Proteome of human Huh7.5 hepatoma cells expressing HA-tagged IGF2BP2 or VCP, uninfected or infected with Zika or dengue virus [1-342 of 1027]

Huh7.5 human hepatoma cells were stably transduced with an empty lentiviral vector or with vectors expressing HA-tagged IGF2BP2 or HA-tagged VCP. Each line was mock-infected or infected with Zika virus (strain H/PF/2013) or dengue virus serotype 2 (strain 16681), and whole-cell lysates were taken two days later. IGF2BP2 is an mRNA-binding protein that binds the Zika virus 3' untranslated region and supports viral RNA synthesis. VCP (p97) is an AAA ATPase that extracts proteins from membranes and is involved in forming the ER-derived organelles where flaviviruses replicate.

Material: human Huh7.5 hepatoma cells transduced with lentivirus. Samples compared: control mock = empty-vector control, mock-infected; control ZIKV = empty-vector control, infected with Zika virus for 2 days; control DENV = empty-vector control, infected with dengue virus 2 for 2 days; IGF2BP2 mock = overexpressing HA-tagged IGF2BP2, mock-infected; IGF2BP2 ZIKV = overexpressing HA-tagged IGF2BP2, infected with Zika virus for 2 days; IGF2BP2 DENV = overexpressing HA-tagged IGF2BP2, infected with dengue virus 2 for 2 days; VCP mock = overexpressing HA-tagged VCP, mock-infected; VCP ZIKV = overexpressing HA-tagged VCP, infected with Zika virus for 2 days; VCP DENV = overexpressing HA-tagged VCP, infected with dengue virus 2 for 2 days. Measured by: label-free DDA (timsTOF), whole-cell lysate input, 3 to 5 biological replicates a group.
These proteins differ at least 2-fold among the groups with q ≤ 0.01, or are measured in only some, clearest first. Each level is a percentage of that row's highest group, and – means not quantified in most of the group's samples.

gene,control mock,control ZIKV,control DENV,IGF2BP2 mock,IGF2BP2 ZIKV,IGF2BP2 DENV,VCP mock,VCP ZIKV,VCP DENV
IGF2BP2,5,6,5,77,100,79,5,7,6
HELLS,76,4,17,95,6,19,100,2,20
FN1,72,2,38,100,13,39,90,5,32
COL2A1,77,5,–,100,7,3,95,9,3
GOLM1,100,9,21,88,9,16,94,9,19
PAH,85,5,25,100,11,30,95,6,24
LRP2,30,2,2,100,24,19,48,2,2
NUCB1,85,3,12,96,5,11,100,7,5
COL18A1,74,6,4,78,10,6,100,6,2
VCP,14,20,19,16,26,23,58,100,78
SPAG5,100,8,8,85,3,10,93,2,8
TYMS,100,6,12,83,2,7,84,4,8
KIF23,79,17,16,93,17,20,100,14,22
FADS2,94,8,18,76,8,13,100,6,13
RRM2,73,18,11,100,25,11,97,20,14
MOGS,100,89,9,88,75,10,80,71,6
ITM2B,70,4,30,64,13,31,100,–,25
SELENOS,7,12,100,5,7,76,7,5,86
NOSIP,100,19,70,94,16,71,98,17,71
AMFR,100,2,–,27,–,–,15,–,–
PEG10,81,16,25,100,18,28,79,16,23
ATP6AP2,100,8,8,87,7,–,90,–,–
FADS1,100,9,20,76,8,9,77,4,8
PROS1,88,7,40,96,–,27,100,6,16
THRAP3,100,23,62,100,12,70,80,25,68
GPC3,100,13,19,83,19,24,77,12,13
SLC1A3,86,20,15,84,21,23,100,12,16
POLR2A,94,31,57,100,18,55,98,20,47
IRF2BP2,90,11,35,91,14,35,100,12,37
TGM2,14,58,90,11,55,57,20,90,100
ETNK1,100,8,19,79,12,17,76,13,17
TPX2,100,6,20,42,4,11,51,9,7
AGT,100,11,23,73,10,17,97,15,14
BCLAF1,100,18,58,96,18,67,67,14,64
MLH1,90,17,35,85,17,30,100,11,41
CHKA,66,12,73,80,14,64,100,13,76
COL5A2,82,18,51,94,11,65,100,8,41
DPYSL3,2,25,19,18,100,71,14,75,58
HNF4A,93,29,29,84,19,26,100,13,12
DHFR,100,–,24,74,–,11,93,–,10
HECTD1,76,–,47,89,–,14,100,9,48
RBM3,55,20,91,66,22,98,76,25,100
GNL3L,100,–,26,80,–,14,91,–,21
MORF4L1,97,19,50,96,16,47,100,17,56
SDE2,82,16,70,100,15,85,81,17,69
POLRMT,100,31,22,59,18,13,70,15,8
S100P,25,43,95,20,38,48,20,49,100
KCTD3,100,13,–,82,17,–,75,20,–
NOL11,50,100,19,40,68,16,58,69,18
MET,94,11,14,100,20,18,82,19,10
UCK2,84,17,62,87,11,42,100,14,59
APP,73,–,22,98,6,19,100,–,14
STARD7,100,20,31,93,28,30,98,22,30
POMK,100,15,35,74,10,25,91,18,29
EIF1,49,23,77,52,28,80,55,21,100
GUSB,73,21,96,59,10,100,66,–,58
PLK1,100,14,21,76,–,–,91,–,–
ATF7IP,94,14,28,92,27,–,100,17,18
C3,100,9,58,57,12,37,95,16,24
CDK4,96,10,32,96,–,37,100,–,25
SOD2,23,56,84,23,75,100,27,62,83
TTC17,83,8,23,67,–,–,100,–,–
UNG,100,26,23,86,16,11,94,11,10
SKP2,78,–,–,100,10,9,95,10,21
RXRA,97,14,20,100,14,14,95,18,16
IFRD1,–,24,74,–,20,86,–,29,100
ZNHIT6,87,17,49,67,16,35,100,20,60
DDX49,65,19,65,92,23,60,100,19,59
USP22,100,15,34,97,–,–,85,–,–
TCAF1,99,30,44,98,37,54,100,25,42
ICAM1,20,63,88,24,81,100,29,59,76
CST3,93,–,22,72,–,19,100,–,12
ANKRD52,72,23,24,95,21,19,100,22,16
TTK,100,–,14,91,–,–,83,16,14
MAN1A1,100,19,54,77,14,46,86,14,39
PLOD1,100,28,23,96,22,26,94,24,13
CDK1,77,20,61,100,30,80,90,20,61
CCNB1,87,23,46,98,19,27,100,20,43
DHX37,100,24,25,77,13,31,72,23,28
PRIM1,81,14,27,99,19,20,100,21,14
CLU,74,–,15,100,17,16,72,–,13
SDF4,100,30,36,86,21,26,97,19,22
IQGAP3,100,18,15,90,–,37,88,26,24
LMF2,81,14,23,100,22,24,92,31,16
PLIN2,77,44,100,63,17,56,70,25,53
POGLUT2,83,28,33,100,28,30,71,25,14
RHOB,40,58,69,38,67,80,17,66,100
LRP1,92,27,28,76,20,19,100,24,20
UTP15,43,100,16,26,58,–,26,57,11
EIF2AK2,69,25,37,90,21,38,100,26,43
BUD31,65,27,78,59,32,66,67,19,100
WDR75,53,100,17,30,71,17,36,73,–
MAP1LC3B2/MAP1LC3B,28,25,77,35,39,81,27,19,100
APLP2,68,–,9,70,10,12,100,15,18
POLR1A,100,25,67,88,21,56,96,21,58
TRABD,100,19,35,79,12,16,84,18,23
HSBP1,100,38,42,95,38,14,97,20,19
KIFC1,95,34,28,100,33,23,93,32,21
SSRP1,9,100,24,24,67,44,24,92,32
RCN2,92,26,53,84,22,44,100,27,27
UBE2S,58,23,45,76,20,65,100,20,48
PRC1,78,18,13,100,18,19,83,–,16
TLE3,100,41,37,69,40,23,94,38,43
CASP2,74,–,–,100,–,–,86,11,15
ASNS,28,34,98,23,24,90,30,36,100
WDHD1,100,30,22,85,23,18,82,22,16
UTP14A,100,16,19,87,10,11,77,13,21
COMMD7,38,–,–,29,60,100,24,53,–
FGFR4,87,9,13,73,9,24,100,29,6
PTP4A1,36,69,98,41,59,81,50,68,100
NOB1,86,31,65,100,25,59,78,27,63
COL14A1,75,43,22,100,51,35,99,55,18
POLR2B,97,30,64,100,24,71,92,28,62
NCAPD3,94,23,39,100,28,22,94,31,43
TMEM43,100,68,39,81,60,29,97,66,26
MMP15,79,36,20,70,22,19,100,30,16
NCAPG2,96,22,38,100,29,24,86,17,21
TOR1AIP2,100,36,40,70,35,28,78,36,21
LAMA5,100,21,–,97,–,19,87,–,17
HLTF,100,–,36,97,–,16,83,–,23
GOPC,65,39,70,84,34,86,100,25,85
ABCA1,51,14,11,100,30,11,59,34,10
WARS1,13,33,40,16,51,51,33,32,100
FYCO1,67,8,22,100,20,21,32,30,20
KPNA2,93,46,41,100,48,52,92,36,42
GNL2,86,69,40,88,50,30,100,54,28
ARID4B,100,67,26,87,23,–,74,34,18
POLA2,100,27,28,91,23,–,89,25,29
RAF1,100,28,36,96,31,27,81,29,37
HSPA1A/HSPA1B,37,46,81,32,39,68,39,41,100
CA4,10,10,10,65,100,62,14,16,16
UBXN6,65,15,35,70,33,36,100,79,98
SBNO1,94,17,31,92,21,–,100,21,–
ACOX3,30,94,97,36,81,100,25,82,73
CHID1,100,31,15,82,28,–,95,40,15
RRAS,17,69,95,–,100,53,27,85,98
NOP53,97,39,45,81,17,37,100,30,29
PARP2,100,28,66,84,29,47,80,32,53
SGF29,98,12,46,100,–,–,58,31,30
SEC61G,27,73,100,33,62,87,51,59,85
LIPC,75,–,16,100,–,19,68,–,14
PNO1,93,35,81,100,38,61,99,31,74
PIAS1,99,27,35,92,24,–,100,32,25
CISD2,21,75,100,23,61,82,26,82,70
POFUT2,100,39,30,84,39,33,87,57,16
HSD3B1/HSD3B2,–,–,16,74,100,82,–,24,32
UTP20,100,37,50,78,19,38,79,24,33
POLR2C,92,37,85,100,34,76,98,32,76
EPPK1,22,100,46,12,77,23,24,64,49
PREPL,100,44,94,88,28,76,85,29,74
ASS1,35,58,90,33,62,90,29,69,100
LMCD1,12,47,55,29,72,94,24,64,100
RPL34,16,91,70,35,80,100,53,89,54
MGAT4A,100,16,24,49,12,11,89,17,10
TRIM24,83,57,29,100,46,24,84,52,25
UTP4,47,100,28,47,66,24,51,68,24
UGT8,75,27,23,81,22,17,100,19,22
MED27,100,29,22,68,23,31,59,27,23
MKLN1,100,22,46,87,21,40,76,23,39
RPL31,23,98,66,38,100,94,67,88,57
DDX56,100,30,81,96,22,59,87,25,45
RACGAP1,75,44,36,92,36,30,100,26,24
STX6,84,28,29,100,32,23,89,42,34
TP53I3,24,66,68,37,100,86,31,76,99
NID1,100,–,–,71,–,15,91,–,–
RIF1,100,34,52,96,19,52,84,19,37
DDX41,100,46,20,56,17,20,83,19,24
POLDIP3,100,34,58,82,30,55,86,26,54
SUDS3,100,28,36,96,27,44,79,39,29
TRIP12,100,28,53,82,29,53,87,33,54
NUP153,100,33,58,84,24,47,97,32,50
HK2,32,71,81,39,71,92,47,76,100
ARG2,22,40,90,18,22,100,30,21,65
MCMBP,100,23,27,91,26,26,90,18,27
DNMT1,86,44,42,100,32,40,98,34,47
POLD1,100,43,41,98,37,46,96,37,47
ITGB5,100,60,37,72,38,30,79,47,31
ZMYM2,100,21,35,83,30,25,64,40,37
ERLIN1,100,71,46,63,44,20,97,72,35
DDX5,100,47,75,87,36,70,98,43,71
HIP1R,88,45,24,93,34,39,100,44,39
KMT2D,100,10,14,73,–,–,88,21,27
HIGD1A,100,34,39,82,23,34,94,31,41
PDE3B,91,35,–,75,21,–,100,24,–
GPX7,100,36,44,100,43,50,85,40,25
SRXN1,29,23,79,35,39,69,30,33,100
NIPBL,100,48,52,82,16,39,76,27,42
SUMF2,90,30,39,100,43,43,94,34,27
PLOD3,100,43,40,94,40,40,100,46,28
KIF15,97,26,33,100,20,–,97,28,28
SCD,75,–,18,78,–,35,100,–,–
KLHL7,91,35,52,100,46,20,97,55,59
TIMMDC1,100,53,68,64,27,46,87,42,43
ST6GAL1,100,43,52,81,27,38,82,26,24
POLR1B,100,35,75,84,28,75,85,33,70
APOL2,20,52,50,45,100,98,21,84,76
NAT8,90,59,33,68,60,24,100,62,23
SLC38A10,77,–,23,100,33,25,77,40,–
TMTC3,100,80,53,81,61,26,97,77,42
ANKLE2,90,41,24,80,30,–,100,31,–
FKBP7,79,53,29,82,46,46,100,42,16
NDUFA6,100,45,60,80,27,35,96,43,41
PIP5K1A,89,33,98,88,35,100,80,40,89
PECAM1,100,31,26,22,–,–,60,–,19
ST3GAL2,94,47,52,71,17,62,100,54,69
LYSMD3,–,23,100,–,14,82,29,18,42
MYO1A,84,19,50,63,–,52,100,23,65
ASGR1,100,44,29,97,24,26,98,32,22
NRP1,100,53,46,68,49,43,46,29,16
PBXIP1,67,24,31,100,46,52,69,29,24
DNPEP,42,63,66,41,88,81,38,100,93
CDC45,100,18,31,79,–,–,50,21,25
UBE2C,70,–,41,84,–,38,100,–,32
GK2,–,75,34,–,31,39,17,–,100
MAP3K7,96,60,25,100,82,31,83,60,32
NCOR1,100,41,32,80,36,38,81,37,34
CDKN2B,–,–,74,–,14,69,20,–,100
MED8,100,46,37,94,–,24,80,28,43
PRIM2,100,52,50,97,37,48,99,44,50
TUBB3,25,48,74,48,94,100,31,73,93
ERLIN2,100,72,36,75,45,25,79,57,29
OSTC,100,86,23,86,7,61,26,56,79
JAG1,92,23,48,100,39,43,92,31,35
CTNNAL1,100,25,37,75,27,40,96,29,34
CTH,34,33,100,26,33,54,21,33,81
ZNF622,34,58,80,32,50,78,28,53,100
ARFGAP3,27,45,82,34,54,100,33,48,91
GOLIM4,100,45,26,92,55,29,75,42,28
WTAP,100,45,70,85,29,74,95,34,70
NR2F6,96,38,34,79,24,–,100,33,18
BLM,100,48,20,66,18,–,79,22,–
RAB27A,31,77,82,41,59,81,49,86,100
CCDC86,100,80,34,84,76,32,82,85,40
TUBB2B,27,51,54,48,100,80,36,72,75
MGA,100,11,43,78,–,45,90,17,30
METAP2,38,80,56,44,84,59,41,100,92
SELENOO,98,38,29,100,69,32,66,29,43
DNAJC16,89,31,30,97,43,25,100,25,21
CASP4,22,33,89,32,51,60,32,32,100
NCOA2,100,25,31,85,22,19,74,21,23
ZC3H14,100,22,41,84,25,31,75,22,40
COIL,100,51,61,79,29,66,78,35,60
TOR1B,100,63,24,90,44,31,82,30,21
CHST13,98,–,24,100,–,–,79,–,–
CSRP1,27,54,67,28,85,100,31,70,85
SOAT1,100,58,41,81,50,24,92,63,32
HMOX1,73,32,59,90,18,46,100,23,66
WDR1,29,72,63,47,100,91,39,93,81
YY1AP1,72,–,–,92,–,–,100,–,17
SSBP3/SSBP2/SSBP4,76,30,–,92,22,–,100,–,32
SERPINF1,100,–,30,80,–,21,81,–,25
CKS1B,73,–,53,99,32,71,100,28,63
GOLGA1,97,20,72,99,34,62,100,28,49
AHCTF1,97,26,42,100,25,21,73,41,30
GUCY2C,62,24,26,99,41,19,100,35,23
TPST1,100,40,30,79,41,31,94,33,25
CHCHD2/CHCHD2P9,100,36,80,81,–,80,66,33,93
ANXA6,51,100,75,26,48,34,34,90,70
GLTPD2,89,47,34,63,29,16,100,53,27
GLG1,100,72,41,91,85,43,95,67,32
WDR3,100,99,27,93,74,28,83,68,35
H2AC18/H2AC20,20,100,47,21,34,38,20,–,52
UFM1,33,54,74,46,66,100,44,73,97
CSNK1D/CSNK1E,88,44,53,85,50,45,100,33,43
DNAJB4,45,24,80,34,28,65,40,24,100
ANXA2/ANXA2P2,30,95,94,35,100,86,37,97,100
ACAP1,43,82,68,55,78,94,44,90,100
DIPK2A,41,26,29,100,54,59,66,40,18
ARHGEF2,40,55,99,39,43,90,43,46,100
IGSF1,100,53,44,56,26,27,77,40,37
GDA,15,51,45,45,100,82,35,70,69
PTPRK,100,42,57,78,38,43,88,42,48
HNF1B,76,25,23,100,–,–,85,48,21
SCRIB,100,46,44,79,45,32,81,38,31
PEX14,100,55,42,63,38,19,69,51,31
KIF11,72,38,25,100,36,27,87,35,27
POGLUT1,100,65,59,85,38,37,95,65,20
STIM1,100,54,39,64,30,18,88,41,20
POLR2E,92,56,76,100,43,79,96,47,67
SEC61B,35,96,81,28,88,100,37,70,90
BOP1,36,77,–,32,100,–,19,77,24
SH3BGRL3,39,65,73,37,70,93,42,77,100
POLE,100,26,–,94,31,–,83,24,34
GMPPB,36,65,85,36,70,81,28,82,100
PSMB1,42,89,79,44,90,82,43,100,99
ELF1,53,–,84,51,–,65,60,22,100
DNAJA1,74,48,78,92,52,76,85,42,100
ELOVL5,100,66,59,80,58,50,94,57,40
SORT1,85,28,27,93,22,–,100,23,–
PDXK,29,55,71,35,66,70,42,70,100
TMEM237,89,35,27,67,28,–,100,32,25
MAK16,36,100,29,31,64,26,24,89,–
FARSB,26,64,70,37,65,100,50,88,83
JAK1,87,33,100,66,24,70,75,34,92
BAIAP2,94,45,31,100,50,33,99,43,45
PPP2R1B,81,35,52,100,43,53,80,39,49
CLK3,100,28,47,75,29,55,68,21,40
CPD,74,64,41,100,71,50,81,52,27
GLYR1,98,66,45,80,54,27,100,52,37
GNG12,30,81,–,30,–,–,20,100,63
GPX4,28,80,64,34,100,79,44,93,98
NAF1,98,33,48,96,34,44,100,35,40
ARMCX3,43,47,100,47,49,88,50,44,94
SCGN,24,55,36,70,100,49,40,79,62
BRAT1,73,40,29,100,–,38,73,16,24
CKS2,60,–,30,100,–,–,88,–,21
PRDX5,41,85,88,47,70,100,54,78,82
FUCA2,86,41,41,94,46,44,100,21,38
TMEM214,98,52,100,79,41,85,68,31,67
MED15,85,39,58,100,34,43,87,34,49
GSS,36,83,76,45,100,99,45,94,100
AAMP,78,41,72,76,35,75,100,47,95
CHD8,100,53,37,82,32,32,86,36,39
MED10,100,61,43,77,22,51,95,30,59
PRKCA,37,100,76,36,67,44,41,97,67
BSDC1,33,61,77,49,76,94,55,72,100
KIF4A,88,55,46,100,50,55,98,49,45
IBTK,42,35,88,52,27,57,39,41,100
LGMN,97,37,45,100,29,–,69,26,16
WDR43,53,100,26,31,66,24,37,75,21
TRUB1,83,33,56,100,37,67,97,45,56
YEATS2,100,–,29,85,–,–,75,–,–
GABARAP/GABARAPL1,82,33,89,83,57,74,67,37,100
WAC,100,34,39,88,39,47,75,49,42
RPL7L1,61,89,38,48,100,–,38,93,22
HMCES,68,27,34,100,27,30,95,28,29
ATP13A3,72,–,–,100,34,44,87,31,37
POFUT1,97,67,49,99,58,46,100,63,30
KIF2C,98,50,47,98,57,48,100,40,43
VIRMA,88,36,52,100,24,44,91,39,66
RAB11FIP1,98,43,53,100,57,71,100,50,48
DDAH2,52,92,81,48,82,67,54,100,83
TFB2M,88,37,86,82,37,68,100,36,60
TNFRSF10B,48,23,100,43,30,68,36,26,72
PIK3R4,100,43,46,96,58,59,76,48,49
NAGK,26,54,63,48,100,79,33,84,81
UGP2,30,56,68,44,88,83,41,85,100
SCPEP1,100,30,25,90,29,50,64,34,12
SLC35D2,94,–,35,100,–,–,84,–,–
MINPP1,89,36,36,100,53,34,62,40,30
LMAN1,100,65,63,84,66,61,98,62,43
PLOD2,100,56,41,98,56,41,91,54,31

IGF2BP2 and VCP are highest in the lines that overexpress them, which confirms the transgenes. In all three backgrounds, secreted and ER-processed proteins such as fibronectin, vitamin K-dependent protein S and glypican-3 fall sharply after Zika infection and less so after dengue infection, while collagens fall sharply with both viruses; proliferation-linked proteins (TYMS, RRM2, KIF23, SPAG5, HELLS) are lower with both viruses. The ER-associated degradation component SELENOS is instead highest in dengue-infected cells.